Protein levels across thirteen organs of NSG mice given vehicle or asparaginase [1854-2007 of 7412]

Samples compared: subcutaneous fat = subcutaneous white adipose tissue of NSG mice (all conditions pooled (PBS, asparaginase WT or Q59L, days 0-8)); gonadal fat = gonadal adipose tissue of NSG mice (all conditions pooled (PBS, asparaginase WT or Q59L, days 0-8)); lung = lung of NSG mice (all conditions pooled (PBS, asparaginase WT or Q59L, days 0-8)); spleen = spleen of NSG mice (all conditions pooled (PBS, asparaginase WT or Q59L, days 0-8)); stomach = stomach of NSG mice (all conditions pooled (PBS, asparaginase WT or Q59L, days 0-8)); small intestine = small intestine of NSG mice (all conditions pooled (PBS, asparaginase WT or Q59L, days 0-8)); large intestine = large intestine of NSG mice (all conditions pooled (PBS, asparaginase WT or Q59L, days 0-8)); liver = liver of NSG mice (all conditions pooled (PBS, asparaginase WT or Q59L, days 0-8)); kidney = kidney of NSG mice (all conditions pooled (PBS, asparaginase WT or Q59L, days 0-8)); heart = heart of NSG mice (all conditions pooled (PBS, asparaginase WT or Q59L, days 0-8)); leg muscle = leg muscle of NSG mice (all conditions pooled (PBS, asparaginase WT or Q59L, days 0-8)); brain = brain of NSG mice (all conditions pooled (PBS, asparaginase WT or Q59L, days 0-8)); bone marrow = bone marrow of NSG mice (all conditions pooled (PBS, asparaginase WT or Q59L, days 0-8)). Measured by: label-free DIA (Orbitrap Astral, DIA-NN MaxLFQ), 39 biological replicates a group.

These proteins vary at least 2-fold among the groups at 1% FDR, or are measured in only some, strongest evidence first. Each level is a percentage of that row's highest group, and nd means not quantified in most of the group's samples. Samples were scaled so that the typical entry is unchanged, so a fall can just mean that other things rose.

Gene,Accession,Name,subcutaneous fat,gonadal fat,lung,spleen,stomach,small intestine,large intestine,liver,kidney,heart,leg muscle,brain,bone marrow
Tmem62,Q8BXJ9,Transmembrane protein 62,15,12,nd,nd,14,nd,11,12,26,100,48,21,nd
Rdx,P26043,Radixin,24,23,45,15,15,11,14,47,100,35,45,16,18
Hagh,Q99KB8,"Hydroxyacylglutathione hydrolase, mitochondrial",24,23,12,16,13,11,11,52,100,38,60,50,17
Gpx2,Q9JHC0,Glutathione peroxidase 2,nd,nd,11,nd,45,79,100,nd,nd,nd,nd,nd,nd
Shmt2,Q9CZN7,"Serine hydroxymethyltransferase, mitochondrial",11,11,14,27,20,23,23,72,100,32,12,11,49
H2bc18,Q64525,Histone H2B type 2-B,32,35,37,11,69,31,100,70,63,82,23,40,12
Bpnt1,Q9Z0S1,"3'(2'),5'-bisphosphate nucleotidase 1",25,32,11,13,45,25,33,40,100,15,14,48,11
Ncapg,E9PWG6,"Non-SMC condensin I complex, subunit G",nd,nd,13,91,11,27,15,nd,nd,nd,nd,nd,100
Eci2,Q9WUR2,Enoyl-CoA delta isomerase 2,35,45,23,14,21,15,14,47,53,100,30,22,11
Dhrs7,Q9CXR1,Dehydrogenase/reductase SDR family member 7,74,100,61,18,26,28,27,20,11,20,13,20,21
Plcxd3,Q8BLJ3,PI-PLC X domain-containing protein 3,11,13,12,nd,nd,nd,nd,nd,nd,nd,nd,100,nd
Cad,B2RQC6,Multifunctional protein CAD,17,17,30,80,39,24,26,22,11,14,20,18,100
Tbc1d10b,Q8BHL3,TBC1 domain family member 10B,20,21,18,24,18,93,17,12,15,11,23,100,26
Ncapd2,Q8K2Z4,Condensin complex subunit 1,nd,nd,11,80,14,23,12,nd,nd,nd,nd,nd,100
Ptms,Q9D0J8,Parathymosin,42,47,34,21,33,46,37,100,72,22,12,28,11
Slc25a20,Q9Z2Z6,Mitochondrial carnitine/acylcarnitine carrier protein,34,37,17,11,26,27,22,46,15,100,30,13,12
Nudt12,Q9DCN1,NAD-capped RNA hydrolase NUDT12,67,95,17,11,15,26,18,68,100,40,22,15,12
Fam151a,Q8QZW3,Protein FAM151A,nd,10,nd,79,nd,nd,nd,nd,100,nd,nd,nd,nd
Nlgn4l,B0F2B4,Neuroligin 4-like,nd,nd,nd,nd,nd,nd,11,nd,nd,100,nd,50,nd
Ppic,P30412,Peptidyl-prolyl cis-trans isomerase C,61,61,100,26,65,25,34,11,42,34,51,nd,34
Tk1,P04184,"Thymidine kinase, cytosolic",nd,nd,nd,100,13,nd,11,nd,nd,nd,nd,nd,87
Fabp6,P51162,Gastrotropin,nd,nd,nd,nd,1,100,2,nd,nd,nd,nd,nd,nd
Sphk1,Q8CI15,Sphingosine kinase 1,nd,15,41,100,nd,nd,nd,nd,nd,nd,nd,11,75
Katnal1,Q8K0T4,Katanin p60 ATPase-containing subunit A-like 1,nd,12,18,25,11,nd,11,nd,100,nd,nd,51,26
Utrn,E9Q6R7,Utrophin,88,96,100,23,47,22,25,20,14,15,24,11,14
Lta4h,P24527,Leukotriene A-4 hydrolase,20,23,28,31,26,32,26,11,13,19,26,19,100
Tyms,P07607,Thymidylate synthase,nd,nd,nd,83,11,39,18,nd,nd,nd,nd,nd,100
Cyfip1,Q7TMB8,Cytoplasmic FMR1-interacting protein 1,33,31,92,71,56,40,50,16,22,11,11,100,58
Dync1h1,Q9JHU4,Cytoplasmic dynein 1 heavy chain 1,29,25,81,46,57,26,37,11,22,15,11,100,41
Impa2,Q91UZ5,Inositol monophosphatase 2,13,18,14,35,48,15,27,nd,11,25,14,16,100
Trip10,Q8CJ53,Cdc42-interacting protein 4,58,43,58,30,40,41,48,27,27,75,100,11,21
Cdkn2c,Q60772,Cyclin-dependent kinase 4 inhibitor C,80,100,21,nd,11,13,17,nd,35,13,nd,nd,nd
Gclc,P97494,Glutamate--cysteine ligase catalytic subunit,17,22,41,31,21,22,21,100,58,19,11,22,34
Spon1,Q8VCC9,Spondin-1,13,18,100,nd,15,nd,11,nd,15,25,nd,19,nd
Hacd2,Q9D3B1,Very-long-chain (3R)-3-hydroxyacyl-CoA dehydratase 2,64,100,nd,12,22,nd,21,33,24,11,nd,21,18
Fam3c,Q91VU0,Protein FAM3C,22,22,38,29,100,34,30,21,13,11,nd,23,30
Tpm4,Q6IRU2,Tropomyosin alpha-4 chain,45,44,100,38,34,23,48,28,85,39,26,11,28
Rtl1,Q7M732,Retrotransposon-like protein 1,76,56,70,21,69,42,100,50,36,94,69,13,11
Itgb3,O54890,Integrin beta-3,14,13,62,100,32,22,23,12,nd,20,nd,11,100
Odad2,B2RY50,Outer dynein arm-docking complex subunit 2,19,21,25,18,12,nd,11,nd,nd,nd,nd,nd,100
Rab5c,P35278,Ras-related protein Rab-5C,100,81,80,83,70,54,53,34,98,18,11,69,77
Mybbp1a,Q7TPV4,Myb-binding protein 1A,19,21,34,82,49,53,43,34,22,11,18,19,100
Sfrp1,Q8C4U3,Secreted frizzled-related protein 1,24,26,11,nd,100,25,42,nd,52,28,nd,14,nd
H2az1/H2az2,P0C0S6,Histone H2A.Z,59,56,100,11,49,88,82,52,36,34,24,34,18
Msi2,Q920Q6,RNA-binding protein Musashi homolog 2,16,20,23,12,28,11,33,15,43,100,43,25,14
Bin2,D3Z6Q9,Bridging integrator 2,nd,11,27,100,nd,nd,nd,25,nd,22,nd,nd,56
Cntfr,O88507,Ciliary neurotrophic factor receptor subunit alpha,15,11,nd,24,27,nd,nd,nd,nd,nd,nd,100,nd
Kynu,Q9CXF0,Kynureninase,nd,nd,10,14,nd,nd,nd,100,14,nd,nd,nd,nd
Isg20,Q9JL16,Interferon-stimulated gene 20 kDa protein,nd,nd,22,100,nd,nd,11,nd,nd,nd,nd,nd,73
Map4,P27546,Microtubule-associated protein 4,63,52,94,27,45,48,50,41,44,100,89,49,11
Farp1,F8VPU2,"FERM, ARHGEF and pleckstrin domain-containing protein 1",18,23,92,23,44,26,55,35,42,nd,nd,100,11
Htra2,Q9JIY5,"Serine protease HTRA2, mitochondrial",40,34,16,30,19,11,24,37,38,100,37,30,32
Serhl,Q9EPB5,Serine hydrolase-like protein,31,47,nd,22,40,43,45,21,52,100,62,11,26
Rab25,Q9WTL2,Ras-related protein Rab-25,nd,nd,29,nd,100,46,78,nd,11,nd,nd,nd,nd
Pex19,Q8VCI5,Peroxisomal biogenesis factor 19,77,100,13,12,12,27,21,67,50,50,55,13,11
Serpina10,Q8R121,Protein Z-dependent protease inhibitor,100,76,53,29,19,15,11,100,59,69,53,14,35
Naca,P70670,"Nascent polypeptide-associated complex subunit alpha, muscle-specific form",31,36,11,31,34,31,42,82,61,79,100,21,25
Gamt,O35969,Guanidinoacetate N-methyltransferase,42,58,16,21,14,nd,11,100,48,nd,44,35,17
Slc25a45,Q8CFJ7,Solute carrier family 25 member 45,nd,nd,24,27,25,33,nd,56,100,nd,nd,nd,11
Pals2,Q9JLB0,Protein PALS2,16,14,11,36,12,18,19,53,35,25,29,100,18
C8a,Q8K182,Complement component C8 alpha chain,100,70,61,21,29,19,21,82,39,84,50,11,27
Park7,Q99LX0,Parkinson disease protein 7 homolog,28,31,15,17,20,11,17,24,41,45,100,20,18
Ggt5,Q9Z2A9,Glutathione hydrolase 5 proenzyme,100,86,11,77,75,97,81,28,28,30,27,13,45
Hm13,Q9D8V0,Signal peptide peptidase,54,58,93,53,100,56,56,49,37,11,19,23,65
Ush1c,Q9ES64,Harmonin,nd,11,100,42,16,23,12,nd,27,nd,nd,nd,31
Anxa13,Q99JG3,Annexin A13,nd,nd,nd,nd,11,100,22,nd,33,nd,nd,nd,nd
Pabpc4,Q6PHQ9,Polyadenylate-binding protein,13,14,11,36,19,27,18,27,20,100,89,15,38
Sgcg,P82348,Gamma-sarcoglycan,nd,nd,11,nd,15,nd,nd,nd,nd,100,44,nd,nd
Cd177,Q8R2S8,CD177 antigen,nd,nd,18,11,nd,nd,nd,nd,nd,nd,nd,nd,100
Ppp3cb,P48453,Serine/threonine-protein phosphatase 2B catalytic subunit beta isoform,24,27,nd,15,18,nd,18,nd,nd,11,60,100,16
C5ar1,P30993,C5a anaphylatoxin chemotactic receptor 1,29,24,21,15,11,nd,14,nd,nd,nd,nd,nd,100
Pdia6,Q922R8,Protein disulfide-isomerase A6,44,41,44,34,50,27,52,100,30,13,11,16,36
Nadsyn1,Q711T7,Glutamine-dependent NAD(+) synthetase,21,19,15,14,29,100,42,54,63,18,nd,11,19
Rmdn3,Q3UJU9,Regulator of microtubule dynamics protein 3,76,100,22,15,25,27,21,82,39,11,nd,46,12
Pnkp,Q9JLV6,Bifunctional polynucleotide phosphatase/kinase,20,22,32,35,20,27,23,30,21,21,19,11,100
Mrpl18,Q9CQL5,Large ribosomal subunit protein uL18m,32,35,11,25,33,78,55,56,68,100,39,36,27
Dysf,Q9ESD7,Dysferlin,56,50,34,47,58,29,32,19,23,80,100,11,26
Tpd52,Q62393,Tumor protein D52,20,12,15,17,42,55,100,20,83,18,12,27,11
Kank2,Q8BX02,KN motif and ankyrin repeat domain-containing protein 2,53,58,95,40,100,54,86,32,20,43,33,15,11
Tufm,Q8BFR5,"Elongation factor Tu, mitochondrial",24,27,11,15,34,34,30,36,61,100,50,35,13
Krt20,Q9D312,"Keratin, type I cytoskeletal 20",nd,nd,nd,nd,11,100,83,nd,nd,nd,nd,nd,nd
Q9D7E4,Q9D7E4,UPF0449 protein C19orf25 homolog,68,73,39,11,30,33,56,100,68,49,49,40,14
Csnk1e,Q9JMK2,Casein kinase I isoform epsilon,19,18,43,14,13,nd,11,nd,nd,24,33,100,nd
Gpd2,Q64521,"Glycerol-3-phosphate dehydrogenase, mitochondrial",22,21,20,12,45,24,15,24,24,12,100,78,11
Cnksr1,A2A9K7,Connector enhancer of kinase suppressor of Ras 1,nd,nd,11,nd,14,nd,16,nd,nd,nd,100,nd,nd
Ube2b,P63147,Ubiquitin-conjugating enzyme E2 B,13,12,21,16,11,nd,12,19,18,61,100,23,25
Adsl,P54822,Adenylosuccinate lyase,17,17,25,32,21,23,23,11,19,30,100,19,32
Epb41l5,Q8BGS1,Band 4.1-like protein 5,12,11,100,nd,26,nd,13,38,45,nd,nd,16,nd
Papln,Q9EPX2,Papilin,39,57,43,11,26,54,27,nd,28,100,38,nd,nd
Coch,Q62507,Cochlin,nd,nd,nd,100,nd,nd,nd,nd,nd,nd,nd,11,nd
Cyp4v2,Q9DBW0,Cytochrome P450 4V2,29,27,32,13,11,87,nd,100,nd,nd,nd,nd,14
Abcb8,Q9CXJ4,Mitochondrial potassium channel ATP-binding subunit,16,16,11,15,42,30,22,16,27,100,41,41,15
Hccs,P53702,Holocytochrome c-type synthase,14,14,22,13,30,nd,35,nd,18,100,32,31,11
C8b,Q8BH35,Complement component C8 beta chain,100,74,84,25,29,23,25,36,47,73,48,11,35
Klc2,O88448,Kinesin light chain 2,27,26,36,23,27,21,30,12,28,31,45,100,20
Pip4k2b,Q80XI4,Phosphatidylinositol 5-phosphate 4-kinase type-2 beta,17,14,18,21,14,16,13,19,12,28,42,100,22
Map2k3,O09110,Dual specificity mitogen-activated protein kinase kinase 3,39,39,73,99,38,nd,39,43,nd,39,83,12,100
Tomm22,Q9CPQ3,Mitochondrial import receptor subunit TOM22 homolog,29,32,12,15,34,nd,24,12,34,100,27,59,12
Egfr,Q01279,Epidermal growth factor receptor,86,48,30,12,22,12,15,100,35,43,27,15,21
Hcls1,P49710,Hematopoietic lineage cell-specific protein,58,33,39,100,17,44,21,40,25,25,35,12,92
C2cd2l,Q80X80,Phospholipid transfer protein C2CD2L,31,33,26,13,22,25,18,31,67,nd,nd,100,12
Galnt4,O08832,Polypeptide N-acetylgalactosaminyltransferase 4,14,17,14,12,85,41,100,nd,nd,nd,nd,nd,19
Acbd5,Q5XG73,Acyl-CoA-binding domain-containing protein 5,62,69,24,13,28,27,22,100,66,13,23,23,12
Abhd12,Q99LR1,Lysophosphatidylserine lipase ABHD12,48,49,38,47,37,25,15,15,12,18,22,100,45
Septin8,Q8CHH9,Septin-8,37,33,46,43,20,24,23,12,16,25,22,100,24
Hycc2,Q8C729,Hyccin 2,24,26,17,25,13,nd,12,18,26,nd,nd,100,21
Pcdh1,Q8CFX3,Protocadherin 1,33,31,90,13,19,29,29,49,41,22,12,100,nd
Ehbp1l1,Q99MS7,EH domain-binding protein 1-like protein 1,40,36,23,39,24,27,20,13,12,40,100,21,36
Dcaf6,Q9DC22,DDB1- and CUL4-associated factor 6,16,14,14,13,14,nd,12,nd,13,34,100,18,15
Prim1,P20664,DNA primase small subunit,nd,nd,12,77,16,nd,22,nd,nd,nd,nd,nd,100
Erap1,Q9EQH2,Endoplasmic reticulum aminopeptidase 1,83,75,72,93,45,100,91,81,30,43,44,12,92
Slc7a8,Q9QXW9,Large neutral amino acids transporter small subunit 2,nd,nd,12,28,51,100,nd,nd,67,nd,nd,60,23
Slc44a2,Q8BY89,Choline transporter-like protein 2,16,17,100,64,19,nd,12,13,23,31,22,38,25
Sh3gl1,Q62419,Endophilin-A2,36,29,27,47,33,20,31,34,32,12,12,100,38
Eif4ebp1,Q60876,Eukaryotic translation initiation factor 4E-binding protein 1,77,100,13,nd,12,22,16,16,14,52,64,nd,nd
Sgpl1,Q8R0X7,Sphingosine-1-phosphate lyase 1,42,47,45,65,39,100,31,26,16,19,nd,12,64
Ccs,Q9WU84,Copper chaperone for superoxide dismutase,21,18,14,13,21,27,19,100,75,16,16,12,13
Mrpl58,Q8R035,Large ribosomal subunit protein mL62,19,20,12,27,29,100,36,34,32,64,24,23,32
Fv4,P11370,Retrovirus-related Env polyprotein from Fv-4 locus,38,69,12,53,40,14,24,25,21,nd,nd,67,100
Prepl,Q8C167,Prolyl endopeptidase-like,13,12,nd,17,15,22,13,nd,nd,32,nd,100,21
Rnaseh2a,Q9CWY8,Ribonuclease H2 subunit A,nd,nd,nd,91,21,nd,30,12,nd,nd,nd,nd,100
Qdpr,Q8BVI4,Dihydropteridine reductase,26,31,12,20,18,26,23,100,84,59,85,91,22
H3-5/H3c1/H3c2/…,P02301,Histone H3.3C,15,34,54,21,20,21,15,40,26,100,31,66,12
Rap1a,P62835,Ras-related protein Rap-1A,32,32,100,36,86,46,47,12,29,18,19,90,28
Svil,Q8K4L3,Supervillin,26,28,68,45,100,47,82,39,28,66,96,12,41
Gpcpd1,Q8C0L9,Glycerophosphocholine phosphodiesterase GPCPD1,21,20,21,35,12,23,12,19,nd,60,100,41,46
Aadac,Q99PG0,Arylacetamide deacetylase,nd,nd,nd,nd,12,32,12,100,36,nd,nd,nd,nd
Rpl36a,P83882,Large ribosomal subunit protein eL42,nd,nd,12,100,nd,nd,16,44,nd,nd,nd,nd,72
Arhgef9,Q3UTH8,Rho guanine nucleotide exchange factor 9,nd,nd,nd,nd,15,nd,12,nd,nd,nd,nd,100,nd
Cast,P51125,Calpastatin,86,80,50,20,39,59,49,35,39,100,67,12,24
Aldh2,P47738,"Aldehyde dehydrogenase, mitochondrial",90,93,68,27,24,17,35,100,43,45,20,12,27
Fn1,P11276,Fibronectin,81,58,89,40,84,33,42,100,58,48,28,12,39
Castor2,Q8CAB8,Cytosolic arginine sensor for mTORC1 subunit 2,22,24,18,nd,12,nd,20,nd,60,nd,nd,100,nd
Anp32b,Q9EST5,Acidic leucine-rich nuclear phosphoprotein 32 family member B,30,34,34,86,25,35,49,25,31,12,15,12,100
Wdfy4,E9Q2M9,WD repeat- and FYVE domain-containing protein 4,16,15,28,100,12,nd,13,nd,nd,nd,nd,nd,38
Cds2,Q99L43,Phosphatidate cytidylyltransferase 2,28,29,54,15,21,26,20,20,13,37,14,100,12
Vav1,P27870,Proto-oncogene vav,24,nd,21,89,12,20,13,nd,nd,nd,nd,12,100
Cyp2c55,Q9D816,Cytochrome P450 2C55,nd,nd,nd,nd,nd,7,100,6,nd,nd,nd,nd,nd
Cyb5r3,Q9DCN2,NADH-cytochrome b5 reductase 3,67,82,100,32,47,30,38,79,40,25,12,28,21
Rasal2,E9PW37,RAS protein activator like 2,16,15,29,nd,15,100,12,21,29,nd,nd,44,nd
Kbtbd11,Q8BNW9,Kelch repeat and BTB domain-containing protein 11,20,13,23,14,12,nd,19,nd,17,nd,nd,100,12
Vsig2,Q9Z109,V-set and immunoglobulin domain-containing protein 2,nd,nd,nd,nd,100,nd,12,nd,nd,nd,nd,nd,nd
Mrpl47,Q8K2Y7,Large ribosomal subunit protein uL29m,19,20,12,28,32,53,45,29,51,100,32,31,26
Ifi47,Q61635,GTP-binding protein,22,20,71,100,16,64,22,64,13,12,nd,nd,91
Rangap1,P46061,Ran GTPase-activating protein 1,28,30,25,89,34,44,34,41,28,12,15,37,100
Hacd3,Q8K2C9,Very-long-chain (3R)-3-hydroxyacyl-CoA dehydratase 3,22,25,77,26,51,78,28,54,19,12,14,100,21
C2cd5,Q7TPS5,C2 domain-containing protein 5,37,37,86,48,13,12,13,42,100,80,nd,41,44
Ywhah,P68510,14-3-3 protein eta,26,27,36,41,23,25,35,12,19,34,16,100,38
Col12a1,Q60847,Collagen alpha-1(XII) chain,17,24,55,27,100,30,51,60,20,nd,26,12,24
Mrps31,Q61733,Small ribosomal subunit protein mS31,36,36,12,13,25,68,42,70,75,100,37,29,13
Nt5c3a,Q9D020,Cytosolic 5'-nucleotidase 3A,13,12,17,42,27,24,36,13,26,100,88,18,52
Clasp2,Q8BRT1,CLIP-associating protein 2,18,16,29,29,18,18,14,12,18,16,27,100,22
St13,Q99L47,Hsc70-interacting protein,80,100,26,12,34,21,40,61,66,49,43,45,15
Capn2,O08529,Calpain-2 catalytic subunit,95,94,100,50,66,17,50,12,21,19,25,48,27